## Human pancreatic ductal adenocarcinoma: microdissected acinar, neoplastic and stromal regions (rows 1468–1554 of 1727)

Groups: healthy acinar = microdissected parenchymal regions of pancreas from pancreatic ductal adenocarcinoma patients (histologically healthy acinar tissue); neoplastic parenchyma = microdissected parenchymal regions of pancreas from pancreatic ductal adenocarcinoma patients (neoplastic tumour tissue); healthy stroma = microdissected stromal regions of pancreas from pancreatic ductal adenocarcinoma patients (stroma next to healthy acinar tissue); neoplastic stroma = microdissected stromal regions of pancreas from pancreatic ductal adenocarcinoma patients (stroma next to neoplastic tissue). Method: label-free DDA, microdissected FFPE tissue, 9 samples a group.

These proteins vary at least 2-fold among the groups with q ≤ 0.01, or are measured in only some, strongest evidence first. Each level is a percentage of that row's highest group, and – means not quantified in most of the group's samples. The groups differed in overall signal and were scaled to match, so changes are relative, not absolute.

symbol,protein name,healthy acinar,neoplastic parenchyma,healthy stroma,neoplastic stroma
RNASET2,Ribonuclease T2,40,100,51,67
RPLP2,Large ribosomal subunit protein P2,100,48,59,62
ATP6V0A2,V-type proton ATPase 116 kDa subunit a 2,30,42,77,100
RAD23A,UV excision repair protein RAD23 homolog A,61,39,89,100
HSBP1,Heat shock factor-binding protein 1,36,54,92,100
NBAS,NBAS subunit of NRZ tethering complex,100,46,50,39
LYPLAL1,Lysophospholipase-like protein 1,100,98,33,40
CLPTM1L,Lipid scramblase CLPTM1L,100,34,40,44
GMPPB,Mannose-1-phosphate guanylyltransferase catalytic subunit beta,100,37,44,38
APOC4,Apolipoprotein C-IV,–,48,100,–
IFI35,Interferon-induced 35 kDa protein,100,73,29,34
TMCO1,Calcium load-activated calcium channel,71,100,34,39
PLEKHA5,Pleckstrin homology domain-containing family A member 5,37,100,69,61
SHMT2,"Serine hydroxymethyltransferase, mitochondrial",100,54,46,45
NTN3,Netrin-3,100,40,39,36
GLYR1,Cytokine-like nuclear factor N-PAC,77,100,30,34
LIMS1,LIM and senescent cell antigen-like-containing domain protein 1,40,34,97,100
CNPY4,Protein canopy homolog 4,34,30,92,100
PFN2,Profilin-2,68,38,78,100
SEH1L,Nucleoporin SEH1,100,35,39,31
CKAP4,Cytoskeleton-associated protein 4,70,43,85,100
WDR1,WD repeat-containing protein 1,41,70,73,100
CD151,CD151 antigen,48,100,41,41
FH,"Fumarate hydratase, mitochondrial",100,87,46,44
NDUFS5,NADH dehydrogenase [ubiquinone] iron-sulfur protein 5,43,63,66,100
GOLM1,Golgi membrane protein 1,32,100,44,92
TACSTD2,Tumor-associated calcium signal transducer 2,100,91,33,32
HSP90B1,Endoplasmin,100,49,72,64
ATP5PF,"ATP synthase peripheral stalk subunit F6, mitochondrial",100,70,88,37
IGHV3-43D,Immunoglobulin heavy variable 3-43D,30,86,100,70
EPB41L1,Band 4.1-like protein 1,71,100,34,35
SHROOM3,Protein Shroom3,38,100,35,37
LPGAT1,Acyl-CoA:lysophosphatidylglycerol acyltransferase 1,60,100,–,33
TXLNA,Alpha-taxilin,36,46,68,100
PTK7,Inactive tyrosine-protein kinase 7,78,36,75,100
IGBP1,Immunoglobulin-binding protein 1,100,49,42,46
BID,BH3-interacting domain death agonist,37,100,70,69
LIG3,DNA ligase 3,85,100,39,47
MYO1F,Unconventional myosin-If,58,34,100,100
SNX2,Sorting nexin-2,57,37,100,92
HSPA5,Endoplasmic reticulum chaperone BiP,100,38,48,46
SERPINB9,Serpin B9,48,76,92,100
MICAL1,[F-actin]-monooxygenase MICAL1,36,49,99,100
FABP5,Fatty acid-binding protein 5,41,34,51,100
EIF2S1,Eukaryotic translation initiation factor 2 subunit 1,100,69,52,47
HK1,Hexokinase-1,43,100,77,83
NCBP2,Nuclear cap-binding protein subunit 2,82,100,41,34
VPS35,Vacuolar protein sorting-associated protein 35,32,41,40,100
RAB23,Ras-related protein Rab-23,40,44,55,100
HK2,Hexokinase-2,43,100,42,47
GAPDH,Glyceraldehyde-3-phosphate dehydrogenase,44,68,62,100
NBEAL2,Neurobeachin-like protein 2,34,70,98,100
NOX1,NADPH oxidase 1,86,100,54,37
ARHGAP1,Rho GTPase-activating protein 1,49,70,77,100
PDE12,"2',5'-phosphodiesterase 12",100,58,37,45
SSU72,RNA polymerase II subunit A C-terminal domain phosphatase SSU72,100,84,64,32
GTPBP1,GTP-binding protein 1,77,100,66,32
GADD45GIP1,Large ribosomal subunit protein mL64,100,55,34,37
DHODH,"Dihydroorotate dehydrogenase (quinone), mitochondrial",100,75,66,36
SSRP1,FACT complex subunit SSRP1,92,100,56,43
GSTM3,Glutathione S-transferase Mu 3,100,42,97,73
SMARCB1,SWI/SNF-related matrix-associated actin-dependent regulator of chromatin subfamily B member 1,96,100,42,42
ETF1,Eukaryotic peptide chain release factor subunit 1,100,73,47,54
CAPN5,Calpain-5,37,100,40,46
LASP1,LIM and SH3 domain protein 1,37,100,78,68
MRI1,Methylthioribose-1-phosphate isomerase,100,90,43,64
XPO5,Exportin-5,100,85,40,41
UBE2I,SUMO-conjugating enzyme UBC9,35,100,57,84
KIF5C,Kinesin heavy chain isoform 5C,100,47,58,36
NUCB1,Nucleobindin-1,44,100,99,92
CCNDBP1,Cyclin-D1-binding protein 1,35,56,84,100
HNRNPF,Heterogeneous nuclear ribonucleoprotein F,45,100,42,34
IGKV1D-39,Immunoglobulin kappa variable 1D-39,37,48,83,100
PRXL2A,Peroxiredoxin-like 2A,100,63,46,37
ALDH7A1,Alpha-aminoadipic semialdehyde dehydrogenase,100,57,46,50
RAB14,Ras-related protein Rab-14,100,39,47,44
TCEA3,Transcription elongation factor A protein 3,100,42,47,–
RPL17,Large ribosomal subunit protein uL22,100,51,49,46
IVD,"Isovaleryl-CoA dehydrogenase, mitochondrial",76,100,45,49
SH3BP1,SH3 domain-binding protein 1,34,100,50,47
HP,Haptoglobin,33,40,100,89
HSDL2,Hydroxysteroid dehydrogenase-like protein 2,100,96,54,39
RFC1,Replication factor C subunit 1,100,34,73,86
HMBS,Porphobilinogen deaminase,100,62,46,37
NDUFA8,NADH dehydrogenase [ubiquinone] 1 alpha subcomplex subunit 8,100,65,47,38
EIF1AY,"Eukaryotic translation initiation factor 1A, Y-chromosomal",100,57,33,44
SFRP4,Secreted frizzled-related protein 4,36,35,100,84